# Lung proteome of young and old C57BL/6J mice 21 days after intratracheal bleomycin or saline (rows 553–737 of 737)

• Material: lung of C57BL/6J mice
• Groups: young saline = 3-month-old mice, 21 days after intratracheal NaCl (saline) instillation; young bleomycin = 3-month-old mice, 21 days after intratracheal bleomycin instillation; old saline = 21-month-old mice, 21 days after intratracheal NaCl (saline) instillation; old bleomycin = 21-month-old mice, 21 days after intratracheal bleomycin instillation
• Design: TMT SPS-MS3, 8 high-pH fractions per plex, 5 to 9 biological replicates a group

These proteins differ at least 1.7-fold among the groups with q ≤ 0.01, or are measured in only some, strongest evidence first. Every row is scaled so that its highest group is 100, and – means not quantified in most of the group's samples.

| Gene name | Protein | young saline | young bleomycin | old saline | old bleomycin |
| --- | --- | --- | --- | --- | --- |
| Itga5 | Integrin alpha-5 | 55 | 100 | 60 | 89 |
| Srsf5 | serine/arginine-rich splicing factor 5 | 52 | 100 | 49 | 82 |
| Rps23 | Small ribosomal subunit protein uS12 | 57 | 100 | 52 | 84 |
| Lamc2 | laminin, gamma 2 | 66 | 100 | 56 | 89 |
| Apoe | Apolipoprotein E | 39 | 71 | 53 | 100 |
| Rhoc | Rho-related GTP-binding protein RhoC | 75 | 100 | 57 | 77 |
| Apobr | Apolipoprotein B receptor | 56 | 88 | 67 | 100 |
| Lrp2 | Low-density lipoprotein receptor-related protein 2 | 55 | 100 | 63 | 95 |
| Pithd1 | PITH domain-containing protein 1 | 100 | 54 | 85 | 52 |
| Slc25a35 | Solute carrier family 25 member 35 | 91 | 64 | 100 | 56 |
| Ag2 | Uncharacterized protein C11orf96 homolog | 78 | 100 | 51 | 65 |
| Isg15 | Ubiquitin-like protein ISG15 | 52 | 100 | 66 | 94 |
| Me3 | NADP-dependent malic enzyme, mitochondrial | 100 | 45 | 97 | 58 |
| Cab39l | Calcium-binding protein 39-like | 100 | 57 | 96 | 63 |
| C6 | Complement component C6 | 50 | 75 | 63 | 100 |
| Ttr | Transthyretin | 41 | 83 | 65 | 100 |
| Slc39a14 | Metal cation symporter ZIP14 | 46 | 100 | 53 | 76 |
| Mov10 | Moloney leukemia virus 10 | 48 | 72 | 67 | 100 |
| Ube2j1 | Ubiquitin-conjugating enzyme E2 J1 | 50 | 93 | 73 | 100 |
| Ssbp1 | single-stranded DNA binding protein 1 | 87 | 51 | 100 | 53 |
| Aldh18a1 | Delta-1-pyrroline-5-carboxylate synthase | 56 | 87 | 45 | 100 |
| Gpihbp1 | Glycosylphosphatidylinositol-anchored high density lipoprotein-binding protein 1 | 82 | 59 | 100 | 57 |
| Trip10 | Cdc42-interacting protein 4 | 100 | 48 | 65 | 58 |
| Dock9 | dedicator of cytokinesis 9 | 100 | 53 | 48 | 46 |
| Tuba8 | Tubulin alpha-8 chain | 100 | 72 | 92 | 55 |
| Vwa1 | von Willebrand factor A domain-containing protein 1 | 42 | 100 | 43 | 86 |
| Rpl37a | Large ribosomal subunit protein eL43 | 50 | 100 | 55 | 74 |
| Stk39 | STE20/SPS1-related proline-alanine-rich protein kinase | 90 | 100 | 54 | 91 |
| Bgn | Biglycan | 43 | 100 | 51 | 71 |
| Col14a1 | collagen, type XIV, alpha 1 | 93 | 100 | 53 | 88 |
| Far1 | Fatty acyl-CoA reductase 1 | 62 | 100 | 57 | 97 |
| Pals1 | Protein PALS1 | 100 | 55 | 91 | 58 |
| Cap2 | Adenylyl cyclase-associated protein 2 | 80 | 56 | 100 | 54 |
| Lpl | Lipoprotein lipase | 60 | 100 | 57 | 83 |
| Map4k4 | mitogen-activated protein kinase kinase kinase kinase 4 | 59 | 100 | 57 | 86 |
| Paf1 | RNA polymerase II-associated factor 1 homolog | 72 | 83 | 49 | 100 |
| Eif2a | Eukaryotic translation initiation factor 2A | 56 | 100 | 46 | 77 |
| Myo1f | myosin IF | 54 | 86 | 45 | 100 |
| Tmcc2 | transmembrane and coiled-coil domains 2 | 100 | 66 | 80 | 53 |
| C5 | Complement C5 | 49 | 85 | 63 | 100 |
| Pdlim7 | PDZ and LIM domain protein 7 | 66 | 100 | 50 | 91 |
| Fkbp14 | Peptidyl-prolyl cis-trans isomerase FKBP14 | 53 | 98 | 66 | 100 |
| Rpl29 | Large ribosomal subunit protein eL29 | 55 | 100 | 52 | 80 |
| Srsf2 | Serine/arginine-rich splicing factor 2 | 54 | 100 | 55 | 96 |
| Dtx3l | E3 ubiquitin-protein ligase DTX3L | 68 | 100 | 51 | 90 |
| Anxa9 | Annexin A9 | 69 | 55 | 100 | 62 |
| Rps6 | Small ribosomal subunit protein eS6 | 51 | 100 | 51 | 77 |
| Art3 | ADP-ribosyltransferase 3 | 100 | 57 | 85 | 51 |
| Inhca | Inhibitor of carbonic anhydrase | 51 | 88 | 66 | 100 |
| Cdk12 | Cyclin-dependent kinase 12 | 64 | 100 | 57 | 96 |
| Pglyrp2 | peptidoglycan recognition protein 2 | 48 | 83 | 74 | 100 |
| Ap3b1 | AP-3 complex subunit beta-1 | 83 | 100 | 56 | 96 |
| Prpf40a | PRP40 pre-mRNA processing factor 40 homolog A (yeast) | 58 | 94 | 56 | 100 |
| Actbl2 | Beta-actin-like protein 2 | 71 | 100 | 46 | 100 |
| Lars1 | Leucine--tRNA ligase, cytoplasmic | 92 | 100 | 49 | 83 |
| Sh2d4a | SH2 domain-containing protein 4A | 100 | 69 | 40 | 75 |
| Mcm2 | DNA replication licensing factor MCM2 | 73 | 95 | 52 | 100 |
| Dpt | Dermatopontin | 64 | 54 | 100 | 62 |
| Chtop | Chromatin target of PRMT1 protein | 38 | 77 | 100 | 83 |
| Usp8 | ubiquitin specific peptidase 8 | 89 | 94 | 57 | 100 |
| Tmem214 | Transmembrane protein 214 | 64 | 100 | 50 | 68 |
| Rpl36a | Large ribosomal subunit protein eL42 | 53 | 100 | 52 | 77 |
| Auh | AU RNA binding protein/enoyl-coenzyme A hydratase | 100 | 51 | 82 | 64 |
| Sltm | SAFB-like transcription modulator | 61 | 93 | 58 | 100 |
| Ighv6-3 | immunoglobulin heavy variable 6-3 | 42 | 65 | 65 | 100 |
| Pard6b | Partitioning defective 6 homolog beta | 100 | 56 | 86 | 48 |
| Ndrg2 | Protein NDRG2 | 100 | 56 | 93 | 55 |
| Gpx2 | glutathione peroxidase 2 | 100 | 51 | 98 | 77 |
| Prkcz | Protein kinase C zeta type | 100 | 52 | 80 | 58 |
| Rps4x | Small ribosomal subunit protein eS4 | 45 | 100 | 57 | 72 |
| Ptpn18 | Tyrosine-protein phosphatase non-receptor type 18 | 50 | 96 | 79 | 100 |
| Pa2g4 | Proliferation-associated protein 2G4 | 100 | 91 | 37 | 79 |
| Vwf | Von Willebrand factor homolog | 57 | 64 | 74 | 100 |
| Filip1l | filamin A interacting protein 1-like | 72 | 100 | 56 | 94 |
| Tmem176b | Transmembrane protein 176B | 57 | 100 | 72 | 88 |
| Mpo | Myeloperoxidase | 51 | 45 | 100 | 72 |
| Lmod1 | leiomodin 1 (smooth muscle) | 100 | 55 | 60 | 54 |
| Eif3b | Eukaryotic translation initiation factor 3 subunit B | 100 | 97 | 56 | 91 |
| Pcna | Proliferating cell nuclear antigen | 56 | 100 | 67 | 89 |
| Pde3a | cGMP-inhibited 3',5'-cyclic phosphodiesterase 3A | 100 | 56 | 79 | 58 |
| Ddx21 | Nucleolar RNA helicase 2 | 70 | 100 | 57 | 99 |
| Iars1 | Isoleucine--tRNA ligase, cytoplasmic | 93 | 100 | 56 | 89 |
| Rps27l | Small ribosomal subunit protein eS27-like | 57 | 100 | 59 | 92 |
| Nckap1 | NCK-associated protein 1 | 100 | 53 | 48 | 61 |
| Suclg1 | Succinate--CoA ligase [ADP/GDP-forming] subunit alpha, mitochondrial | 100 | 56 | 82 | 58 |
| Gspt1 | Eukaryotic peptide chain release factor GTP-binding subunit ERF3A | 100 | 78 | 43 | 84 |
| Fhl3 | Four and a half LIM domains protein 3 | 41 | 87 | 41 | 100 |
| Ift20 | Intraflagellar transport protein 20 homolog | 100 | 55 | 83 | 65 |
| Hmgcs1 | Hydroxymethylglutaryl-CoA synthase, cytoplasmic | 51 | 93 | 71 | 100 |
| Sema7a | Semaphorin-7A | 48 | 100 | 67 | 91 |
| Ncf1 | neutrophil cytosolic factor 1 | 57 | 95 | 96 | 100 |
| Vps11 | Vacuolar protein sorting-associated protein 11 homolog | 83 | 93 | 51 | 100 |
| Aebp1 | Adipocyte enhancer-binding protein 1 | 62 | 100 | 54 | 77 |
| Fbn1 | Fibrillin-1 | 73 | 100 | 56 | 88 |
| Nipsnap1 | Protein NipSnap homolog 1 | 100 | 49 | 82 | 67 |
| Serpina3k | serine (or cysteine) peptidase inhibitor, clade A, member 3K | 47 | 100 | 50 | 72 |
| Vcan | versican | 74 | 100 | 54 | 92 |
| Msln | mesothelin | 57 | 100 | 61 | 78 |
| H2-Q10 | H-2 class I histocompatibility antigen, Q10 alpha chain | 52 | 72 | 73 | 100 |
| Ddx3x | ATP-dependent RNA helicase DDX3X | 88 | 92 | 49 | 100 |
| Myl4 | myosin, light polypeptide 4 | 100 | 45 | 89 | 40 |
| Cfd | Complement factor D | 68 | 84 | 49 | 100 |
| Eif3d | Eukaryotic translation initiation factor 3 subunit D | 100 | 83 | 53 | 81 |
| Rpl23a | Large ribosomal subunit protein uL23 | 55 | 100 | 57 | 89 |
| Las1l | Ribosomal biogenesis protein LAS1L | 53 | 100 | 59 | 77 |
| Sept7 | septin 7 | 98 | 100 | 56 | 89 |
| U2surp | U2 snRNP-associated SURP motif-containing protein | 82 | 100 | 52 | 81 |
| Eprs1 | Bifunctional glutamate/proline--tRNA ligase | 100 | 88 | 51 | 76 |
| Hp1bp3 | heterochromatin protein 1, binding protein 3 | 52 | 100 | 49 | 67 |
| Nars | asparaginyl-tRNA synthetase | 100 | 93 | 45 | 91 |
| Cyfip1 | Cytoplasmic FMR1-interacting protein 1 | 100 | 48 | 46 | 59 |
| Dnah5 | Dynein axonemal heavy chain 5 | 100 | 57 | 88 | 62 |
| C8g | Complement component C8 gamma chain | 46 | 84 | 53 | 100 |
| Crat | Carnitine O-acetyltransferase | 100 | 44 | 49 | 64 |
| Ap3d1 | AP-3 complex subunit delta-1 | 89 | 100 | 57 | 99 |
| Apbb1ip | Amyloid beta A4 precursor protein-binding family B member 1-interacting protein | 69 | 94 | 53 | 100 |
| Fgg | fibrinogen gamma chain | 51 | 100 | 63 | 100 |
| Fam98a | Protein FAM98A | 83 | 100 | 57 | 98 |
| Gipc2 | PDZ domain-containing protein GIPC2 | 100 | 50 | 55 | 48 |
| Farsa | Phenylalanine--tRNA ligase alpha subunit | 100 | 97 | 56 | 87 |
| Akr1c14 | aldo-keto reductase family 1, member C14 | 82 | 54 | 100 | 62 |
| Coro1b | Coronin-1B | 100 | 89 | 49 | 93 |
| Gusb | Beta-glucuronidase | 58 | 97 | 54 | 100 |
| Nolc1 | Nucleolar and coiled-body phosphoprotein 1 | 70 | 100 | 56 | 86 |
| Serpina1d | Alpha-1-antitrypsin 1-4 | 51 | 97 | 61 | 100 |
| Gbas | glioblastoma amplified sequence | 100 | 56 | 94 | 67 |
| Trp53i11 | Tumor protein p53-inducible protein 11 | 47 | 100 | 63 | 81 |
| Hsd17b10 | hydroxysteroid (17-beta) dehydrogenase 10 | 100 | 52 | 70 | 62 |
| Ighv1-76 | immunoglobulin heavy variable 1-76 | 56 | 68 | 81 | 100 |
| Myo1e | Unconventional myosin-Ie | 95 | 100 | 54 | 98 |
| Cdh5 | Cadherin-5 | 100 | 64 | 90 | 57 |
| Prkg1 | cGMP-dependent protein kinase 1 | 100 | 56 | 69 | 63 |
| Pcyt1a | Choline-phosphate cytidylyltransferase A | 100 | 46 | 50 | 69 |
| Scn3b | Sodium channel regulatory subunit beta-3 | 76 | 100 | 51 | 87 |
| Snrpa1 | U2 small nuclear ribonucleoprotein A' | 94 | 100 | 54 | 100 |
| Hopx | Homeodomain-only protein | 100 | 64 | 83 | 55 |
| Sbds | Ribosome maturation protein SBDS | 100 | 47 | 48 | 69 |
| Coq7 | demethyl-Q 7 | 100 | 51 | 98 | 62 |
| Lcn2 | Neutrophil gelatinase-associated lipocalin | 61 | 50 | 100 | 64 |
| Echdc3 | Enoyl-CoA hydratase domain-containing protein 3, mitochondrial | 93 | 56 | 100 | 74 |
| Rpl10 | Large ribosomal subunit protein uL16 | 60 | 100 | 55 | 76 |
| Afap1 | Actin filament-associated protein 1 | 60 | 100 | 57 | 91 |
| Tmf1 | TATA element modulatory factor | 51 | 59 | 76 | 100 |
| Ddx5 | DEAD (Asp-Glu-Ala-Asp) box polypeptide 5 | 100 | 82 | 52 | 90 |
| Dnaja1 | DnaJ homolog subfamily A member 1 | 100 | 78 | 54 | 76 |
| Igkv6-14 | immunoglobulin kappa variable 6-14 | 49 | 65 | 67 | 100 |
| Csrp2 | Cysteine and glycine-rich protein 2 | 61 | 100 | 53 | 81 |
| Bltp3b | Bridge-like lipid transfer protein family member 3B | 91 | 100 | 54 | 100 |
| Serpina3m | Serine protease inhibitor A3M | 52 | 92 | 70 | 100 |
| Mcat | Malonyl-CoA-acyl carrier protein transacylase, mitochondrial | 98 | 83 | 55 | 100 |
| C8a | Complement component C8 alpha chain | 51 | 91 | 60 | 100 |
| Xylb | Xylulose kinase | 76 | 58 | 100 | 77 |
| Samd4a | Protein Smaug homolog 1 | 48 | 72 | 61 | 100 |
| C8b | Complement component C8 beta chain | 54 | 93 | 56 | 100 |
| Selp | P-selectin | 51 | 56 | 100 | 68 |
| Atp2a2 | Sarcoplasmic/endoplasmic reticulum calcium ATPase 2 | 100 | 52 | 75 | 50 |
| Ighg3 | Immunoglobulin heavy constant gamma 3 | 100 | 78 | 51 | 52 |
| Pacsin3 | Protein kinase C and casein kinase II substrate protein 3 | 100 | 56 | 88 | 83 |
| C3 | Complement C3 | 52 | 78 | 71 | 100 |
| Akr1b7 | Aldo-keto reductase family 1 member B7 | 61 | 52 | 100 | 61 |
| Serpina1b | Alpha-1-antitrypsin 1-2 | 57 | 92 | 62 | 100 |
| Krt8 | Keratin, type II cytoskeletal 8 | 51 | 84 | 55 | 100 |
| Apoc1 | Apolipoprotein C-I | 50 | 92 | 86 | 100 |
| Selenon | Selenoprotein N | 57 | 86 | 65 | 100 |
| Vps52 | Vacuolar protein sorting-associated protein 52 homolog | 91 | 92 | 57 | 100 |
| Lonp1 | Lon protease homolog, mitochondrial | 100 | 56 | 69 | 63 |
| Tspan4 | Tetraspanin-4 | 100 | 58 | 59 | 56 |
| Dtd1 | D-aminoacyl-tRNA deacylase 1 | 100 | 57 | 78 | 70 |
| Dnm3 | dynamin 3 | 100 | 57 | 71 | 57 |
| Rps15 | Small ribosomal subunit protein uS19 | 55 | 100 | 66 | 92 |
| Ppp1r21 | Protein phosphatase 1 regulatory subunit 21 | 86 | 100 | 55 | 94 |
| Tmem120a | Transmembrane protein 120A | 53 | 81 | 78 | 100 |
| Nck2 | Cytoplasmic protein NCK2 | 100 | 78 | 55 | 79 |
| Rbm3 | RNA-binding protein 3 | 55 | 100 | 75 | 85 |
| Cnp | 2',3'-cyclic-nucleotide 3'-phosphodiesterase | 100 | 56 | 75 | 68 |
| Spock2 | Testican-2 | 61 | 100 | 53 | 83 |
| Srrt | serrate RNA effector molecule homolog (Arabidopsis) | 100 | 78 | 56 | 79 |
| Oxnad1 | Oxidoreductase NAD-binding domain-containing protein 1 | 100 | 58 | 58 | 58 |
| Fga | Fibrinogen alpha chain | 55 | 100 | 68 | 87 |
| Klkb1 | kallikrein B, plasma 1 | 54 | 93 | 72 | 100 |
| Chia | Acidic mammalian chitinase | 57 | 68 | 100 | 70 |
| Drap1 | Dr1 associated protein 1 (negative cofactor 2 alpha) | 75 | 59 | 100 | 54 |
| Mlkl | Mixed lineage kinase domain-like protein | 55 | 95 | 76 | 100 |
| Arhgap17 | Rho GTPase-activating protein 17 | 100 | 74 | 56 | 79 |
| Tgtp2 | T cell specific GTPase 2 | 57 | 58 | 100 | 77 |